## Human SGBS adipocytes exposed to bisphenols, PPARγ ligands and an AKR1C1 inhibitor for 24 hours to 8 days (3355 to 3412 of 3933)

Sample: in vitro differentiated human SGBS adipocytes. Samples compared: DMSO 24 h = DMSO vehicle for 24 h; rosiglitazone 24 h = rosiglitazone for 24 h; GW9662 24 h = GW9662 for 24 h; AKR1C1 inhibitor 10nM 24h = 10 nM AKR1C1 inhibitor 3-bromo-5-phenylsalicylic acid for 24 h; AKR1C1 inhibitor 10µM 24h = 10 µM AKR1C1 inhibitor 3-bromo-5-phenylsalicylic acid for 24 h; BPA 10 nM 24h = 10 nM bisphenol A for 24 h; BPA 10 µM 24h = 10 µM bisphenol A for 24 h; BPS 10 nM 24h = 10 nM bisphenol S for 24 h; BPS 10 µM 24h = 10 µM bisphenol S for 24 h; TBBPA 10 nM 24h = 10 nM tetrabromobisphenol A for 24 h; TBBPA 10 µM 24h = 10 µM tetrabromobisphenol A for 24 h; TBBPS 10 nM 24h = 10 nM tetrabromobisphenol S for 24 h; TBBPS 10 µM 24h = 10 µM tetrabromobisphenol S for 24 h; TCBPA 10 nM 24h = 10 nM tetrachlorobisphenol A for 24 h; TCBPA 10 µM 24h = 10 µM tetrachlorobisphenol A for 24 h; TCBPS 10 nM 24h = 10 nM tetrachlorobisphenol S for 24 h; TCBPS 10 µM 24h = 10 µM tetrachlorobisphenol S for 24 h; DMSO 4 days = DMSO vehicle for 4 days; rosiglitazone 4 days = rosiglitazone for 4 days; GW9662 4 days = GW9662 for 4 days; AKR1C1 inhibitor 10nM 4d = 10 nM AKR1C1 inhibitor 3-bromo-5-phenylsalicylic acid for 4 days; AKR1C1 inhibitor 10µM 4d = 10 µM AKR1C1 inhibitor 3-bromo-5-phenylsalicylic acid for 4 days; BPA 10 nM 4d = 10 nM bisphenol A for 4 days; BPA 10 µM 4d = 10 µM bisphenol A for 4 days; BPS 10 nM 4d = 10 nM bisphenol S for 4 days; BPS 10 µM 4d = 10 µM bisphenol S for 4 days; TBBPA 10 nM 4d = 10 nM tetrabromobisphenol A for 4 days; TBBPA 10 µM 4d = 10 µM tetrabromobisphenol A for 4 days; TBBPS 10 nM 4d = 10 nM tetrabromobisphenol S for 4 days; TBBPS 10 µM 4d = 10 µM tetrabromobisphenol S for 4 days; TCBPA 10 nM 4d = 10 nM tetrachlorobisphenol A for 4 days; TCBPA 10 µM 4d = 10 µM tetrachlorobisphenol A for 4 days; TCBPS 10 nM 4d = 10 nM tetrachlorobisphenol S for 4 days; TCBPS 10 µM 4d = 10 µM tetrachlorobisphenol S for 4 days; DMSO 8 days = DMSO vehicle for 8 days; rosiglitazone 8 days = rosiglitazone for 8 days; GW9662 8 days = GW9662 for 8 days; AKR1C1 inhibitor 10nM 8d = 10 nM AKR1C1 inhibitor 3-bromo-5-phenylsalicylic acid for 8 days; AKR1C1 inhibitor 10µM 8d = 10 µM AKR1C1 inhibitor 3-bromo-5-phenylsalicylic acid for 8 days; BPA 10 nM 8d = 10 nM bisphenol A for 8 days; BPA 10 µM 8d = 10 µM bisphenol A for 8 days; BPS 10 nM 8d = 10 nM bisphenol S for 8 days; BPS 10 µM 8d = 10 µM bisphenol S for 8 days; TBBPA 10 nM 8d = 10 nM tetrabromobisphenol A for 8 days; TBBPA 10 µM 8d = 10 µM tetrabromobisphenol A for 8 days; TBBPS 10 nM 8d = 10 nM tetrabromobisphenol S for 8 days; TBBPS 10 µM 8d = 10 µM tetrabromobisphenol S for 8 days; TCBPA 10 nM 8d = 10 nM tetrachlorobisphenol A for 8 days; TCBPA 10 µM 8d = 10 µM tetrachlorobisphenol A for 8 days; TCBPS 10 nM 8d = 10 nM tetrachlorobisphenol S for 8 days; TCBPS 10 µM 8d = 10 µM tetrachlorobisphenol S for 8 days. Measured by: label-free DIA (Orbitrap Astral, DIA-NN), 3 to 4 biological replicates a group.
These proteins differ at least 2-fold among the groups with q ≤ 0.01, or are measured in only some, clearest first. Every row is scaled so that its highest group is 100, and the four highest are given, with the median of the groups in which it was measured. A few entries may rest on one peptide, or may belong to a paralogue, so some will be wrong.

{"symbol": "PTBP2", "accession": "Q9UKA9", "description": "Polypyrimidine tract-binding protein 2", "levels": "TCBPS 10 nM 8d (100), TBBPS 10 nM 8d (95), TCBPA 10 nM 8d (94), TBBPS 10 µM 4d (94), median of 51 (73)"}
{"symbol": "MYL10", "accession": "Q9BUA6", "description": "Myosin regulatory light chain 10", "levels": "TCBPS 10 µM 8d (100), AKR1C1 inhibitor 10µM 8d (81), TCBPA 10 nM 8d (81), TBBPS 10 nM 8d (75), median of 35 (63)"}
{"symbol": "ZNF800", "accession": "Q2TB10", "description": "Zinc finger protein 800", "levels": "AKR1C1 inhibitor 10µM 24h (100), TBBPS 10 µM 24h (93), AKR1C1 inhibitor 10nM 24h (88), DMSO 24 h (83), median of 50 (52)"}
{"symbol": "ZDHHC20", "accession": "Q5W0Z9", "description": "Palmitoyltransferase ZDHHC20", "levels": "DMSO 24 h (100), BPS 10 µM 24h (92), BPA 10 µM 8d (89), BPA 10 µM 24h (86), median of 51 (64)"}
{"symbol": "MFSD8", "accession": "Q8NHS3", "description": "Major facilitator superfamily domain-containing protein 8", "levels": "TBBPA 10 µM 8d (100), TBBPS 10 µM 8d (68), TCBPA 10 µM 24h (67), rosiglitazone 24 h (66), median of 51 (58)"}
{"symbol": "SH3BGRL2", "accession": "Q9UJC5", "description": "SH3 domain-binding glutamic acid-rich-like protein 2", "levels": "TCBPS 10 µM 24h (100), TCBPS 10 nM 24h (97), rosiglitazone 8 days (95), TBBPS 10 µM 24h (80), median of 48 (40)"}
{"symbol": "METTL8", "accession": "Q9H825", "description": "tRNA N(3)-cytidine methyltransferase METTL8, mitochondrial", "levels": "TCBPA 10 µM 8d (100), BPA 10 µM 8d (96), TCBPA 10 nM 8d (89), TBBPA 10 nM 8d (86), median of 51 (54)"}
{"symbol": "MIPOL1", "accession": "Q8TD10", "description": "Mirror-image polydactyly gene 1 protein", "levels": "TBBPS 10 nM 8d (100), AKR1C1 inhibitor 10nM 8d (100), AKR1C1 inhibitor 10nM 24h (95), AKR1C1 inhibitor 10µM 8d (91), median of 47 (62)"}
{"symbol": "LGALS1", "accession": "P09382", "description": "Galectin-1", "levels": "BPS 10 nM 8d (100), TBBPS 10 µM 8d (94), TCBPS 10 µM 8d (89), BPA 10 nM 4d (72), median of 51 (48)"}
{"symbol": "PLAU", "accession": "P00749", "description": "Urokinase-type plasminogen activator", "levels": "TCBPA 10 µM 8d (100), BPS 10 nM 8d (69), BPA 10 nM 8d (68), TCBPA 10 µM 4d (68), median of 21 (51)"}
{"symbol": "PCDH1", "accession": "Q08174", "description": "Protocadherin-1", "levels": "TBBPA 10 µM 8d (100), TBBPA 10 µM 4d (47), TCBPA 10 µM 8d (41), TBBPS 10 nM 8d (41), median of 6 (41)"}
{"symbol": "SGMS1", "accession": "Q86VZ5", "description": "Phosphatidylcholine:ceramide cholinephosphotransferase 1", "levels": "TCBPA 10 µM 8d (100), TCBPA 10 µM 4d (97), AKR1C1 inhibitor 10nM 8d (91), TBBPS 10 nM 8d (87), median of 51 (65)"}
{"symbol": "ETNK1", "accession": "Q9HBU6", "description": "Ethanolamine kinase 1", "levels": "TBBPS 10 µM 24h (100), rosiglitazone 24 h (100), TBBPS 10 µM 4d (90), TCBPA 10 µM 24h (85), median of 51 (69)"}
{"symbol": "ATP6AP1L", "accession": "Q52LC2", "description": "V-type proton ATPase subunit S1-like protein", "levels": "TCBPS 10 µM 8d (100), AKR1C1 inhibitor 10nM 8d (94), TCBPA 10 nM 24h (92), AKR1C1 inhibitor 10µM 8d (91), median of 48 (66)"}
{"symbol": "CCND3", "accession": "P30281", "description": "G1/S-specific cyclin-D3", "levels": "TBBPS 10 µM 4d (100), rosiglitazone 24 h (99), TBBPS 10 µM 24h (98), TBBPA 10 µM 24h (91), median of 50 (64)"}
{"symbol": "PANX1", "accession": "Q96RD7", "description": "Pannexin-1", "levels": "TBBPA 10 µM 8d (100), BPA 10 nM 8d (81), TCBPA 10 µM 8d (76), DMSO 4 days (76), median of 51 (63)"}
{"symbol": "TRIT1", "accession": "Q9H3H1", "description": "tRNA dimethylallyltransferase", "levels": "TBBPS 10 nM 8d (100), TBBPA 10 nM 8d (93), TBBPS 10 µM 4d (93), GW9662 4 days (93), median of 51 (77)"}
{"symbol": "ASB3", "accession": "Q9Y575", "description": "Ankyrin repeat and SOCS box protein 3", "levels": "TBBPA 10 µM 4d (100), TBBPA 10 µM 8d (95), TCBPA 10 µM 4d (88), TBBPA 10 nM 4d (87), median of 50 (63)"}
{"symbol": "TMEM150A", "accession": "Q86TG1", "description": "Transmembrane protein 150A", "levels": "AKR1C1 inhibitor 10µM 24h (100), BPS 10 µM 4d (86), BPS 10 nM 4d (82), TBBPS 10 nM 24h (81), median of 50 (60)"}
{"symbol": "ISY1", "accession": "Q9ULR0", "description": "Pre-mRNA-splicing factor ISY1 homolog", "levels": "BPS 10 µM 4d (100), TCBPS 10 µM 4d (97), BPS 10 nM 4d (97), TBBPS 10 nM 4d (97), median of 51 (80)"}
{"symbol": "MOSPD1", "accession": "Q9UJG1", "description": "Motile sperm domain-containing protein 1", "levels": "TBBPA 10 µM 8d (100), TCBPA 10 µM 8d (56), TBBPA 10 nM 24h (51), TCBPS 10 µM 24h (44), median of 51 (28)"}
{"symbol": "COPS8", "accession": "Q99627", "description": "COP9 signalosome complex subunit 8", "levels": "TCBPA 10 nM 4d (100), TBBPS 10 µM 8d (90), DMSO 4 days (89), BPA 10 nM 4d (79), median of 51 (61)"}
{"symbol": "DHX58", "accession": "Q96C10", "description": "ATP-dependent RNA helicase DHX58", "levels": "TBBPA 10 nM 8d (100), DMSO 4 days (98), BPS 10 nM 4d (97), BPS 10 nM 8d (96), median of 49 (62)"}
{"symbol": "BBS5", "accession": "Q8N3I7", "description": "BBSome complex member BBS5", "levels": "TBBPA 10 µM 24h (100), GW9662 24 h (82), DMSO 24 h (73), rosiglitazone 24 h (71), median of 51 (51)"}
{"symbol": "DESI2", "accession": "Q9BSY9", "description": "Deubiquitinase DESI2", "levels": "TBBPS 10 µM 24h (100), TBBPA 10 nM 24h (100), TCBPA 10 nM 24h (97), GW9662 24 h (87), median of 51 (62)"}
{"symbol": "FTSJ1", "accession": "Q9UET6", "description": "tRNA (cytidine(32)/guanosine(34)-2'-O)-methyltransferase", "levels": "TBBPA 10 µM 8d (100), TCBPA 10 µM 8d (84), TCBPA 10 nM 24h (74), AKR1C1 inhibitor 10nM 24h (72), median of 51 (61)"}
{"symbol": "CDKN2A", "accession": "P42771", "description": "Cyclin-dependent kinase inhibitor 2A", "levels": "BPS 10 nM 8d (100), BPA 10 nM 4d (96), TBBPS 10 nM 4d (85), AKR1C1 inhibitor 10nM 4d (85), median of 51 (66)"}
{"symbol": "EXTL2", "accession": "Q9UBQ6", "description": "Exostosin-like 2", "levels": "TCBPA 10 µM 8d (100), TCBPA 10 µM 4d (91), TBBPA 10 µM 4d (88), BPS 10 nM 8d (77), median of 51 (62)"}
{"symbol": "HINT3", "accession": "Q9NQE9", "description": "Adenosine 5'-monophosphoramidase HINT3", "levels": "rosiglitazone 8 days (100), rosiglitazone 24 h (83), TBBPS 10 µM 8d (80), TBBPA 10 nM 24h (76), median of 51 (63)"}
{"symbol": "STIM2", "accession": "Q9P246", "description": "Stromal interaction molecule 2", "levels": "TCBPA 10 µM 8d (100), TBBPA 10 µM 8d (94), TCBPA 10 µM 4d (92), BPA 10 µM 8d (87), median of 48 (53)"}
{"symbol": "GLRX5", "accession": "Q86SX6", "description": "Glutaredoxin-related protein 5, mitochondrial", "levels": "TBBPS 10 µM 8d (100), TCBPS 10 µM 8d (89), BPA 10 nM 24h (72), TBBPA 10 µM 8d (71), median of 51 (45)"}
{"symbol": "GATD3", "accession": "P0DPI2", "description": "Glutamine amidotransferase-like class 1 domain-containing protein 3, mitochondrial", "levels": "TBBPS 10 µM 8d (100), BPA 10 µM 24h (94), TBBPA 10 µM 8d (93), BPA 10 nM 24h (91), median of 51 (65)"}
{"symbol": "RB1", "accession": "P06400", "description": "Retinoblastoma-associated protein", "levels": "TBBPS 10 µM 4d (100), AKR1C1 inhibitor 10µM 8d (94), TCBPS 10 nM 8d (91), AKR1C1 inhibitor 10µM 24h (91), median of 51 (81)"}
{"symbol": "KXD1", "accession": "Q9BQD3", "description": "KxDL motif-containing protein 1", "levels": "TBBPS 10 µM 24h (100), DMSO 24 h (89), TCBPS 10 µM 4d (83), BPS 10 µM 4d (83), median of 51 (64)"}
{"symbol": "ZDHHC6", "accession": "Q9H6R6", "description": "Palmitoyltransferase ZDHHC6", "levels": "TCBPA 10 nM 24h (100), TCBPS 10 nM 4d (95), TBBPS 10 nM 8d (93), TCBPS 10 nM 8d (92), median of 50 (73)"}
{"symbol": "SKP1", "accession": "P63208", "description": "S-phase kinase-associated protein 1", "levels": "TCBPA 10 nM 4d (100), BPA 10 nM 24h (81), BPA 10 nM 4d (78), BPS 10 nM 8d (74), median of 51 (45)"}
{"symbol": "ADI1", "accession": "Q9BV57", "description": "Acireductone dioxygenase", "levels": "BPA 10 nM 24h (100), BPA 10 µM 24h (98), DMSO 4 days (94), TCBPA 10 nM 4d (91), median of 51 (64)"}
{"symbol": "RNF26", "accession": "Q9BY78", "description": "E3 ubiquitin-protein ligase RNF26", "levels": "BPS 10 µM 8d (100), DMSO 24 h (100), TCBPA 10 nM 4d (99), TBBPS 10 nM 8d (93), median of 45 (72)"}
{"symbol": "MED18", "accession": "Q9BUE0", "description": "Mediator of RNA polymerase II transcription subunit 18", "levels": "BPS 10 µM 8d (100), TBBPS 10 nM 8d (91), BPA 10 nM 4d (87), BPS 10 µM 4d (86), median of 51 (74)"}
{"symbol": "BLOC1S3", "accession": "Q6QNY0", "description": "Biogenesis of lysosome-related organelles complex 1 subunit 3", "levels": "DMSO 4 days (100), BPA 10 nM 4d (87), TCBPA 10 µM 4d (75), TBBPA 10 µM 8d (74), median of 43 (52)"}
{"symbol": "SURF2", "accession": "Q15527", "description": "Surfeit locus protein 2", "levels": "rosiglitazone 24 h (100), DMSO 24 h (82), rosiglitazone 4 days (78), TCBPA 10 µM 24h (70), median of 51 (56)"}
{"symbol": "ZFP91", "accession": "Q96JP5", "description": "E3 ubiquitin-protein ligase ZFP91", "levels": "GW9662 8 days (100), TBBPA 10 µM 8d (92), GW9662 4 days (91), AKR1C1 inhibitor 10nM 8d (90), median of 51 (72)"}
{"symbol": "CYB561", "accession": "P49447", "description": "Transmembrane ascorbate-dependent reductase CYB561", "levels": "TBBPS 10 nM 24h (100), TBBPA 10 µM 8d (99), TCBPA 10 µM 24h (98), BPS 10 nM 4d (94), median of 50 (66)"}
{"symbol": "GTF3C2", "accession": "Q8WUA4", "description": "General transcription factor 3C polypeptide 2", "levels": "DMSO 24 h (100), BPS 10 µM 24h (94), BPS 10 nM 8d (94), AKR1C1 inhibitor 10nM 8d (93), median of 51 (82)"}
{"symbol": "TMEM237", "accession": "Q96Q45", "description": "Transmembrane protein 237", "levels": "TBBPA 10 µM 8d (100), AKR1C1 inhibitor 10µM 24h (99), AKR1C1 inhibitor 10nM 24h (92), rosiglitazone 24 h (88), median of 51 (58)"}
{"symbol": "NDUFB8", "accession": "O95169", "description": "NADH dehydrogenase [ubiquinone] 1 beta subcomplex subunit 8, mitochondrial", "levels": "TBBPA 10 µM 8d (100), BPA 10 µM 24h (92), BPA 10 µM 4d (81), TBBPA 10 nM 4d (79), median of 51 (58)"}
{"symbol": "SLC35B3", "accession": "Q9H1N7", "description": "Adenosine 3'-phospho 5'-phosphosulfate transporter 2", "levels": "TBBPA 10 µM 8d (100), TBBPA 10 µM 4d (98), TCBPA 10 µM 4d (89), TCBPA 10 µM 8d (86), median of 51 (63)"}
{"symbol": "SPPL2A", "accession": "Q8TCT8", "description": "Signal peptide peptidase-like 2A", "levels": "TBBPA 10 µM 8d (100), BPS 10 nM 4d (89), BPA 10 nM 8d (87), AKR1C1 inhibitor 10nM 4d (87), median of 51 (76)"}
{"symbol": "NDUFA7", "accession": "O95182", "description": "NADH dehydrogenase [ubiquinone] 1 alpha subcomplex subunit 7", "levels": "DMSO 24 h (100), GW9662 24 h (98), TBBPA 10 nM 4d (95), rosiglitazone 24 h (95), median of 51 (87)"}
{"symbol": "CNIH1", "accession": "O95406", "description": "Protein cornichon homolog 1", "levels": "TBBPA 10 µM 8d (100), TCBPA 10 µM 8d (82), rosiglitazone 8 days (78), TBBPA 10 µM 4d (67), median of 51 (48)"}
{"symbol": "C1orf52", "accession": "Q8N6N3", "description": "UPF0690 protein C1orf52", "levels": "AKR1C1 inhibitor 10µM 24h (100), DMSO 24 h (96), BPS 10 µM 24h (85), GW9662 24 h (82), median of 43 (51)"}
{"symbol": "STARD10", "accession": "Q9Y365", "description": "START domain-containing protein 10", "levels": "TBBPS 10 nM 8d (100), GW9662 24 h (94), DMSO 8 days (88), BPS 10 µM 8d (88), median of 51 (67)"}
{"symbol": "CUTA", "accession": "O60888", "description": "Protein CutA", "levels": "TBBPA 10 µM 4d (100), TBBPS 10 µM 8d (60), TCBPA 10 nM 4d (59), TBBPA 10 µM 8d (54), median of 51 (32)"}
{"symbol": "KLHDC10", "accession": "Q6PID8", "description": "Kelch domain-containing protein 10", "levels": "rosiglitazone 24 h (100), rosiglitazone 8 days (88), AKR1C1 inhibitor 10µM 24h (86), rosiglitazone 4 days (82), median of 49 (52)"}
{"symbol": "ZDHHC13", "accession": "Q8IUH4", "description": "Palmitoyltransferase ZDHHC13", "levels": "TCBPA 10 nM 24h (100), BPA 10 nM 24h (99), rosiglitazone 4 days (99), TBBPS 10 µM 8d (96), median of 51 (60)"}
{"symbol": "JMJD8", "accession": "Q96S16", "description": "JmjC domain-containing protein 8", "levels": "rosiglitazone 24 h (100), TBBPS 10 nM 8d (92), TCBPS 10 nM 4d (92), AKR1C1 inhibitor 10nM 8d (91), median of 51 (75)"}
{"symbol": "RHBDD3", "accession": "Q9Y3P4", "description": "Rhomboid domain-containing protein 3", "levels": "DMSO 24 h (100), rosiglitazone 24 h (100), TCBPA 10 nM 4d (97), TBBPS 10 nM 4d (95), median of 51 (84)"}
{"symbol": "EEF1B2", "accession": "P24534", "description": "Elongation factor 1-beta", "levels": "BPA 10 nM 4d (100), TCBPA 10 nM 4d (95), BPA 10 nM 24h (94), TBBPS 10 µM 8d (89), median of 51 (64)"}